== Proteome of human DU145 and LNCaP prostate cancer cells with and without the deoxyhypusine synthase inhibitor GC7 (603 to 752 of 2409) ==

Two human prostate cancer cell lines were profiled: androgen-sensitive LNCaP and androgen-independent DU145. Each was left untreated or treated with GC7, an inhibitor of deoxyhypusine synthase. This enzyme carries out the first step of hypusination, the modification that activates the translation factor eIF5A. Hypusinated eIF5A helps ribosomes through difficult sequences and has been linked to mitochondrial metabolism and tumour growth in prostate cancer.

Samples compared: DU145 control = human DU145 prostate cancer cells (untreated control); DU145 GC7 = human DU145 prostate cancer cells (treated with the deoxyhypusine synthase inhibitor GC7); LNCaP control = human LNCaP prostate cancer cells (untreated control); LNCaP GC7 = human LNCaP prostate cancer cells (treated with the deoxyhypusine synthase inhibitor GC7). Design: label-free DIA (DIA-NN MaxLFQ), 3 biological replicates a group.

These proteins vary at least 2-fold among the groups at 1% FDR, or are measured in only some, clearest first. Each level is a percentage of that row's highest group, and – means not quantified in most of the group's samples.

Malonyl-CoA decarboxylase, mitochondrial (MLYCD): DU145 control = 26, DU145 GC7 = 23, LNCaP control = 100, LNCaP GC7 = 94; Bifunctional epoxide hydrolase 2 (EPHX2): DU145 control = 31, DU145 GC7 = 35, LNCaP control = 99, LNCaP GC7 = 100; Cyclin-dependent kinase 4 (CDK4): DU145 control = 53, DU145 GC7 = 21, LNCaP control = 100, LNCaP GC7 = 87; Tetratricopeptide repeat protein 27 (TTC27): DU145 control = 97, DU145 GC7 = 100, LNCaP control = 38, LNCaP GC7 = 31; Syntaxin-12 (STX12): DU145 control = 29, DU145 GC7 = 30, LNCaP control = 91, LNCaP GC7 = 100; Growth factor receptor-bound protein 10 (GRB10): DU145 control = 18, DU145 GC7 = 16, LNCaP control = 98, LNCaP GC7 = 100; 26S proteasome non-ATPase regulatory subunit 10 (PSMD10): DU145 control = 29, DU145 GC7 = 34, LNCaP control = 100, LNCaP GC7 = 100; Cystine/glutamate transporter (SLC7A11): DU145 control = 23, DU145 GC7 = 55, LNCaP control = 82, LNCaP GC7 = 100; Large ribosomal subunit protein uL15m (MRPL15): DU145 control = 53, DU145 GC7 = 15, LNCaP control = 100, LNCaP GC7 = 45; 2-methoxy-6-polyprenyl-1,4-benzoquinol methylase, mitochondrial (COQ5): DU145 control = 16, DU145 GC7 = 14, LNCaP control = 95, LNCaP GC7 = 100; Thiosulfate sulfurtransferase (TST): DU145 control = 49, DU145 GC7 = 13, LNCaP control = 100, LNCaP GC7 = 83; Oxaloacetate tautomerase FAHD1, mitochondrial (FAHD1): DU145 control = 31, DU145 GC7 = 31, LNCaP control = 100, LNCaP GC7 = 99; Small ribosomal subunit protein mS22 (MRPS22): DU145 control = 70, DU145 GC7 = 11, LNCaP control = 100, LNCaP GC7 = 45; Peroxisomal targeting signal 1 receptor (PEX5): DU145 control = 26, DU145 GC7 = 26, LNCaP control = 100, LNCaP GC7 = 96; Histone-arginine methyltransferase CARM1 (CARM1): DU145 control = 97, DU145 GC7 = 100, LNCaP control = 33, LNCaP GC7 = 34; NADH dehydrogenase [ubiquinone] 1 beta subcomplex subunit 4 (NDUFB4): DU145 control = 45, DU145 GC7 = 24, LNCaP control = 100, LNCaP GC7 = 85; Small ribosomal subunit protein mS26 (MRPS26): DU145 control = 66, DU145 GC7 = 13, LNCaP control = 100, LNCaP GC7 = 58; Serine/threonine-protein kinase PAK 4 (PAK4): DU145 control = 33, DU145 GC7 = 33, LNCaP control = 98, LNCaP GC7 = 100; Caldesmon (CALD1): DU145 control = 27, DU145 GC7 = 30, LNCaP control = 100, LNCaP GC7 = 97; Alpha-catulin (CTNNAL1): DU145 control = 100, DU145 GC7 = 74, LNCaP control = 26, LNCaP GC7 = 25; Adenylosuccinate synthetase isozyme 2 (ADSS2): DU145 control = 98, DU145 GC7 = 100, LNCaP control = 35, LNCaP GC7 = 35; 3-hydroxyacyl-CoA dehydrogenase type-2 (HSD17B10): DU145 control = 36, DU145 GC7 = 31, LNCaP control = 100, LNCaP GC7 = 99; Glutathione S-transferase Mu 3 (GSTM3): DU145 control = 32, DU145 GC7 = 34, LNCaP control = 92, LNCaP GC7 = 100.
tRNA endonuclease ANKZF1 (ANKZF1): DU145 control = 26, DU145 GC7 = 28, LNCaP control = 97, LNCaP GC7 = 100; Peptidylprolyl isomerase domain and WD repeat-containing protein 1 (PPWD1): DU145 control = 86, DU145 GC7 = 100, LNCaP control = 30, LNCaP GC7 = 29; Protein Hook homolog 2 (HOOK2): DU145 control = 37, DU145 GC7 = 23, LNCaP control = 93, LNCaP GC7 = 100; Laminin subunit gamma-1 (LAMC1): DU145 control = 27, DU145 GC7 = 24, LNCaP control = 100, LNCaP GC7 = 95; E3 ubiquitin-protein ligase HECTD1 (HECTD1): DU145 control = 100, DU145 GC7 = 77, LNCaP control = 32, LNCaP GC7 = 29; Conserved oligomeric Golgi complex subunit 2 (COG2): DU145 control = 21, DU145 GC7 = 32, LNCaP control = 100, LNCaP GC7 = 100; Unconventional myosin-Ic (MYO1C): DU145 control = 95, DU145 GC7 = 100, LNCaP control = 34, LNCaP GC7 = 32; Stromal membrane-associated protein 2 (SMAP2): DU145 control = 27, DU145 GC7 = 28, LNCaP control = 93, LNCaP GC7 = 100; E3 ubiquitin-protein ligase SMURF1 (SMURF1): DU145 control = 87, DU145 GC7 = 100, LNCaP control = 31, LNCaP GC7 = 29; Proto-oncogene tyrosine-protein kinase Src (SRC): DU145 control = 33, DU145 GC7 = 27, LNCaP control = 100, LNCaP GC7 = 98; Ras-associated and pleckstrin homology domains-containing protein 1 (RAPH1): DU145 control = 84, DU145 GC7 = 100, LNCaP control = 20, LNCaP GC7 = 24; Filamin-A (FLNA): DU145 control = 86, DU145 GC7 = 100, LNCaP control = 29, LNCaP GC7 = 27; Ribosome quality control complex subunit TCF25 (TCF25): DU145 control = 34, DU145 GC7 = 29, LNCaP control = 97, LNCaP GC7 = 100; Adaptin ear-binding coat-associated protein 2 (NECAP2): DU145 control = 100, DU145 GC7 = 88, LNCaP control = 23, LNCaP GC7 = 26; Tubulin--tyrosine ligase-like protein 12 (TTLL12): DU145 control = 36, DU145 GC7 = 37, LNCaP control = 100, LNCaP GC7 = 100; Serine/threonine-protein kinase N1 (PKN1): DU145 control = 34, DU145 GC7 = 34, LNCaP control = 100, LNCaP GC7 = 96; Large ribosomal subunit protein uL16m (MRPL16): DU145 control = 34, DU145 GC7 = –, LNCaP control = 100, LNCaP GC7 = 20; Squalene monooxygenase (SQLE): DU145 control = 100, DU145 GC7 = 59, LNCaP control = 21, LNCaP GC7 = 26; Oxysterol-binding protein-related protein 8 (OSBPL8): DU145 control = 29, DU145 GC7 = 33, LNCaP control = 95, LNCaP GC7 = 100; Lysophospholipid acyltransferase 5 (LPCAT3): DU145 control = 29, DU145 GC7 = 31, LNCaP control = 94, LNCaP GC7 = 100; 14-3-3 protein sigma (SFN): DU145 control = 76, DU145 GC7 = 100, LNCaP control = 22, LNCaP GC7 = 13; Lymphoid-specific helicase (HELLS): DU145 control = 100, DU145 GC7 = 72, LNCaP control = 26, LNCaP GC7 = 18; Probable tRNA(His) guanylyltransferase (THG1L): DU145 control = 81, DU145 GC7 = 100, LNCaP control = 22, LNCaP GC7 = 21.
Translocation protein SEC63 homolog (SEC63): DU145 control = 34, DU145 GC7 = 46, LNCaP control = 97, LNCaP GC7 = 100; Guanine nucleotide-binding protein G(I)/G(S)/G(O) subunit gamma-12 (GNG12): DU145 control = 100, DU145 GC7 = 97, LNCaP control = 26, LNCaP GC7 = 29; Protein bicaudal D homolog 2 (BICD2): DU145 control = 100, DU145 GC7 = 84, LNCaP control = 30, LNCaP GC7 = 28; NHS-like protein 3 (NHSL3): DU145 control = 26, DU145 GC7 = 30, LNCaP control = 100, LNCaP GC7 = 93; Small ribosomal subunit protein mS35 (MRPS35): DU145 control = 88, DU145 GC7 = 14, LNCaP control = 100, LNCaP GC7 = 32; Transcription elongation factor A protein 1 (TCEA1): DU145 control = 87, DU145 GC7 = 100, LNCaP control = 34, LNCaP GC7 = 38; Formin-binding protein 1 (FNBP1): DU145 control = 100, DU145 GC7 = 93, LNCaP control = 17, LNCaP GC7 = 24; DnaJ homolog subfamily C member 10 (DNAJC10): DU145 control = 100, DU145 GC7 = 98, LNCaP control = 30, LNCaP GC7 = 31; Transcription factor JunB (JUNB): DU145 control = 75, DU145 GC7 = 100, LNCaP control = –, LNCaP GC7 = 15; Transmembrane protein 168 (TMEM168): DU145 control = 30, DU145 GC7 = 26, LNCaP control = 85, LNCaP GC7 = 100; Fermitin family homolog 1 (FERMT1): DU145 control = 84, DU145 GC7 = 100, LNCaP control = 34, LNCaP GC7 = 29; RING finger and SPRY domain-containing protein 1 (RSPRY1): DU145 control = 100, DU145 GC7 = 91, LNCaP control = 14, LNCaP GC7 = 18; Small ribosomal subunit protein mS40 (MRPS18B): DU145 control = 75, DU145 GC7 = 15, LNCaP control = 100, LNCaP GC7 = 40; Sestrin-2 (SESN2): DU145 control = 19, DU145 GC7 = 48, LNCaP control = 75, LNCaP GC7 = 100; AP-3 complex subunit sigma-1 (AP3S1): DU145 control = 100, DU145 GC7 = 95, LNCaP control = 30, LNCaP GC7 = 30; Calcium-binding protein 39-like (CAB39L): DU145 control = –, DU145 GC7 = 8, LNCaP control = 100, LNCaP GC7 = 88; Lysosome membrane protein 2 (SCARB2): DU145 control = 33, DU145 GC7 = 37, LNCaP control = 100, LNCaP GC7 = 100; Farnesyl pyrophosphate synthase (FDPS): DU145 control = 100, DU145 GC7 = 98, LNCaP control = 36, LNCaP GC7 = 34; Creatine kinase M-type (CKM): DU145 control = 11, DU145 GC7 = 10, LNCaP control = 89, LNCaP GC7 = 100; High mobility group protein B2 (HMGB2): DU145 control = 23, DU145 GC7 = 28, LNCaP control = 83, LNCaP GC7 = 100; Vacuolar protein sorting-associated protein 37B (VPS37B): DU145 control = 90, DU145 GC7 = 100, LNCaP control = 20, LNCaP GC7 = 29; Chronophin (PDXP): DU145 control = 31, DU145 GC7 = 28, LNCaP control = 100, LNCaP GC7 = 99; Small ribosomal subunit protein uS17m (MRPS17): DU145 control = 64, DU145 GC7 = 12, LNCaP control = 100, LNCaP GC7 = 42.
Helicase MOV-10 (MOV10): DU145 control = 31, DU145 GC7 = 31, LNCaP control = 100, LNCaP GC7 = 98; SPRY domain-containing protein 4 (SPRYD4): DU145 control = 37, DU145 GC7 = 28, LNCaP control = 100, LNCaP GC7 = 99; Tubulin beta-2A chain (TUBB2A/TUBB2B): DU145 control = 99, DU145 GC7 = 100, LNCaP control = 28, LNCaP GC7 = 35; Nucleolar complex protein 3 homolog (NOC3L): DU145 control = 69, DU145 GC7 = 100, LNCaP control = 28, LNCaP GC7 = 29; Major facilitator superfamily domain-containing protein 10 (MFSD10): DU145 control = 87, DU145 GC7 = 100, LNCaP control = 22, LNCaP GC7 = 19; Ribosome-releasing factor 2, mitochondrial (GFM2): DU145 control = 39, DU145 GC7 = 9, LNCaP control = 100, LNCaP GC7 = 73; Large ribosomal subunit protein mL41 (MRPL41): DU145 control = 27, DU145 GC7 = –, LNCaP control = 100, LNCaP GC7 = 35; WD repeat-containing protein 62 (WDR62): DU145 control = 100, DU145 GC7 = 86, LNCaP control = 27, LNCaP GC7 = 25; Glutathione S-transferase omega-1 (GSTO1): DU145 control = 93, DU145 GC7 = 100, LNCaP control = 35, LNCaP GC7 = 40; Isocitrate dehydrogenase [NAD] subunit gamma, mitochondrial (IDH3G): DU145 control = 41, DU145 GC7 = 25, LNCaP control = 100, LNCaP GC7 = 89; Protein numb homolog (NUMB): DU145 control = 96, DU145 GC7 = 100, LNCaP control = 32, LNCaP GC7 = 31; Alkyldihydroxyacetonephosphate synthase, peroxisomal (AGPS): DU145 control = 92, DU145 GC7 = 100, LNCaP control = 35, LNCaP GC7 = 38; Gamma-adducin (ADD3): DU145 control = 32, DU145 GC7 = 28, LNCaP control = 100, LNCaP GC7 = 98; Disintegrin and metalloproteinase domain-containing protein 9 (ADAM9): DU145 control = 100, DU145 GC7 = 92, LNCaP control = 35, LNCaP GC7 = 35; Ras-related protein Rab-4A (RAB4A): DU145 control = 30, DU145 GC7 = 32, LNCaP control = 100, LNCaP GC7 = 94; Signal transducer and activator of transcription 1-alpha/beta (STAT1): DU145 control = 100, DU145 GC7 = 99, LNCaP control = 38, LNCaP GC7 = 36; SH3 domain-binding glutamic acid-rich-like protein 3 (SH3BGRL3): DU145 control = 99, DU145 GC7 = 100, LNCaP control = 26, LNCaP GC7 = 26; Next to BRCA1 gene 1 protein (NBR1): DU145 control = 65, DU145 GC7 = 100, LNCaP control = 17, LNCaP GC7 = 21; Mitochondrial antiviral-signaling protein (MAVS): DU145 control = 25, DU145 GC7 = 33, LNCaP control = 90, LNCaP GC7 = 100; Deubiquitinating protein VCPIP1 (VCPIP1): DU145 control = 90, DU145 GC7 = 100, LNCaP control = 33, LNCaP GC7 = 33; Histone lysine demethylase PHF8 (PHF8): DU145 control = 25, DU145 GC7 = 26, LNCaP control = 100, LNCaP GC7 = 91; Leukocyte receptor cluster member 9 (LENG9): DU145 control = 15, DU145 GC7 = 15, LNCaP control = 99, LNCaP GC7 = 100; Annexin A4 (ANXA4): DU145 control = 97, DU145 GC7 = 100, LNCaP control = 35, LNCaP GC7 = 36.
Sterol carrier protein 2 (SCP2): DU145 control = 35, DU145 GC7 = 38, LNCaP control = 97, LNCaP GC7 = 100; Calmodulin-regulated spectrin-associated protein 3 (CAMSAP3): DU145 control = 27, DU145 GC7 = 26, LNCaP control = 93, LNCaP GC7 = 100; Serine/threonine-protein phosphatase 2A activator (PTPA): DU145 control = 35, DU145 GC7 = 35, LNCaP control = 96, LNCaP GC7 = 100; Leucine zipper transcription factor-like protein 1 (LZTFL1): DU145 control = 31, DU145 GC7 = 29, LNCaP control = 100, LNCaP GC7 = 94; FH1/FH2 domain-containing protein 1 (FHOD1): DU145 control = 88, DU145 GC7 = 100, LNCaP control = 35, LNCaP GC7 = 33; Hydroxyacylglutathione hydrolase, mitochondrial (HAGH): DU145 control = 32, DU145 GC7 = 32, LNCaP control = 100, LNCaP GC7 = 94; KH domain-containing RNA-binding protein QKI (QKI): DU145 control = 100, DU145 GC7 = 85, LNCaP control = 32, LNCaP GC7 = 37; Adenylyl cyclase-associated protein 1 (CAP1): DU145 control = 93, DU145 GC7 = 100, LNCaP control = 36, LNCaP GC7 = 38; NADH dehydrogenase [ubiquinone] flavoprotein 2, mitochondrial (NDUFV2): DU145 control = 49, DU145 GC7 = 23, LNCaP control = 100, LNCaP GC7 = 76; Geranylgeranyl transferase type-2 subunit alpha (RABGGTA): DU145 control = 36, DU145 GC7 = 35, LNCaP control = 100, LNCaP GC7 = 100; AN1-type zinc finger protein 6 (ZFAND6): DU145 control = 100, DU145 GC7 = 67, LNCaP control = 28, LNCaP GC7 = 23; UPF0538 protein C2orf76 (C2orf76): DU145 control = 28, DU145 GC7 = 24, LNCaP control = 100, LNCaP GC7 = 91; Tudor domain-containing protein 7 (TDRD7): DU145 control = 86, DU145 GC7 = 100, LNCaP control = 30, LNCaP GC7 = 23; Angiomotin-like protein 2 (AMOTL2): DU145 control = 100, DU145 GC7 = 86, LNCaP control = 17, LNCaP GC7 = –; Pleckstrin homology-like domain family A member 2 (PHLDA2): DU145 control = 100, DU145 GC7 = 68, LNCaP control = 30, LNCaP GC7 = 25; Enoyl-[acyl-carrier-protein] reductase, mitochondrial (MECR): DU145 control = 31, DU145 GC7 = 23, LNCaP control = 100, LNCaP GC7 = 97; Disco-interacting protein 2 homolog B (DIP2B): DU145 control = 30, DU145 GC7 = 27, LNCaP control = 85, LNCaP GC7 = 100; Solute carrier organic anion transporter family member 4A1 (SLCO4A1): DU145 control = 100, DU145 GC7 = 87, LNCaP control = 23, LNCaP GC7 = 24; Striatin-interacting protein 2 (STRIP2): DU145 control = 75, DU145 GC7 = 100, LNCaP control = 19, LNCaP GC7 = 16; Hsc70-interacting protein (ST13/ST13P5): DU145 control = 38, DU145 GC7 = 34, LNCaP control = 99, LNCaP GC7 = 100; Chitinase domain-containing protein 1 (CHID1): DU145 control = 28, DU145 GC7 = 32, LNCaP control = 89, LNCaP GC7 = 100; Prolyl 4-hydroxylase subunit alpha-2 (P4HA2): DU145 control = 100, DU145 GC7 = 66, LNCaP control = 25, LNCaP GC7 = 18; Copper transport protein ATOX1 (ATOX1): DU145 control = 28, DU145 GC7 = 27, LNCaP control = 100, LNCaP GC7 = 95.
La-related protein 1B (LARP1B/LARP1): DU145 control = 33, DU145 GC7 = 31, LNCaP control = 100, LNCaP GC7 = 96; Leucine-rich repeat-containing protein 47 (LRRC47): DU145 control = 36, DU145 GC7 = 39, LNCaP control = 97, LNCaP GC7 = 100; Phosphoserine aminotransferase (PSAT1): DU145 control = 32, DU145 GC7 = 59, LNCaP control = 90, LNCaP GC7 = 100; Large ribosomal subunit protein uL11m (MRPL11): DU145 control = 61, DU145 GC7 = –, LNCaP control = 100, LNCaP GC7 = 18; Mitochondrial Rho GTPase 1 (RHOT1): DU145 control = 34, DU145 GC7 = 35, LNCaP control = 98, LNCaP GC7 = 100; Phosphorylase b kinase regulatory subunit alpha, liver isoform (PHKA2): DU145 control = 25, DU145 GC7 = 23, LNCaP control = 81, LNCaP GC7 = 100; Transcription intermediary factor 1-beta (TRIM28): DU145 control = 35, DU145 GC7 = 39, LNCaP control = 100, LNCaP GC7 = 99; Zyxin (ZYX): DU145 control = 81, DU145 GC7 = 100, LNCaP control = 16, LNCaP GC7 = 19; Calmegin (CLGN): DU145 control = 9, DU145 GC7 = 13, LNCaP control = 100, LNCaP GC7 = 100; Endoplasmic reticulum transmembrane helix translocase (ATP13A1): DU145 control = 29, DU145 GC7 = 41, LNCaP control = 97, LNCaP GC7 = 100; MORC family CW-type zinc finger protein 3 (MORC3): DU145 control = 94, DU145 GC7 = 100, LNCaP control = 28, LNCaP GC7 = 34; D-dopachrome decarboxylase (DDT): DU145 control = 31, DU145 GC7 = 29, LNCaP control = 93, LNCaP GC7 = 100; TLE family member 5 (TLE5): DU145 control = 31, DU145 GC7 = 21, LNCaP control = 100, LNCaP GC7 = 95; Mediator of RNA polymerase II transcription subunit 15 (MED15): DU145 control = 100, DU145 GC7 = 67, LNCaP control = 26, LNCaP GC7 = 25; ATP-dependent clpX-like chaperone, mitochondrial (CLPX): DU145 control = 55, DU145 GC7 = 25, LNCaP control = 100, LNCaP GC7 = 83; Frizzled-6 (FZD6): DU145 control = 100, DU145 GC7 = 77, LNCaP control = 16, LNCaP GC7 = 19; Lysine-specific demethylase 5C (KDM5C): DU145 control = 32, DU145 GC7 = 17, LNCaP control = 100, LNCaP GC7 = 88; PAT complex subunit CCDC47 (CCDC47): DU145 control = 35, DU145 GC7 = 39, LNCaP control = 100, LNCaP GC7 = 98; ATP synthase peripheral stalk subunit F6, mitochondrial (ATP5PF): DU145 control = 18, DU145 GC7 = 75, LNCaP control = 52, LNCaP GC7 = 100; Homer protein homolog 1 (HOMER1): DU145 control = 32, DU145 GC7 = 22, LNCaP control = 98, LNCaP GC7 = 100; Torsin-1A-interacting protein 1 (TOR1AIP1): DU145 control = 93, DU145 GC7 = 100, LNCaP control = 33, LNCaP GC7 = 36; Rhotekin (RTKN): DU145 control = 91, DU145 GC7 = 100, LNCaP control = 39, LNCaP GC7 = 35; TELO2-interacting protein 1 homolog (TTI1): DU145 control = 100, DU145 GC7 = 98, LNCaP control = 34, LNCaP GC7 = 30.
Cytochrome c oxidase subunit 2 (MT-CO2): DU145 control = 43, DU145 GC7 = 33, LNCaP control = 100, LNCaP GC7 = 74; Transcriptional activator protein Pur-alpha (PURA): DU145 control = 35, DU145 GC7 = 37, LNCaP control = 99, LNCaP GC7 = 100; Acid ceramidase (ASAH1): DU145 control = 32, DU145 GC7 = 31, LNCaP control = 87, LNCaP GC7 = 100; CD9 antigen (CD9): DU145 control = 34, DU145 GC7 = 36, LNCaP control = 100, LNCaP GC7 = 99; Transmembrane emp24 domain-containing protein 3 (TMED3): DU145 control = 31, DU145 GC7 = 24, LNCaP control = 91, LNCaP GC7 = 100; F-box only protein 3 (FBXO3): DU145 control = 34, DU145 GC7 = 21, LNCaP control = 100, LNCaP GC7 = 90; BolA-like protein 2 (BOLA2): DU145 control = 95, DU145 GC7 = 100, LNCaP control = 28, LNCaP GC7 = 32; Ras-related protein Rab-3D (RAB3D): DU145 control = 36, DU145 GC7 = 30, LNCaP control = 100, LNCaP GC7 = 90; Rho GTPase-activating protein 29 (ARHGAP29): DU145 control = 95, DU145 GC7 = 100, LNCaP control = 29, LNCaP GC7 = 33; Heterogeneous nuclear ribonucleoprotein H3 (HNRNPH3): DU145 control = 90, DU145 GC7 = 100, LNCaP control = 37, LNCaP GC7 = 36; Rab9 effector protein with kelch motifs (RABEPK): DU145 control = 19, DU145 GC7 = 25, LNCaP control = 92, LNCaP GC7 = 100; Bcl-2-associated transcription factor 1 (BCLAF1): DU145 control = 36, DU145 GC7 = 39, LNCaP control = 100, LNCaP GC7 = 99.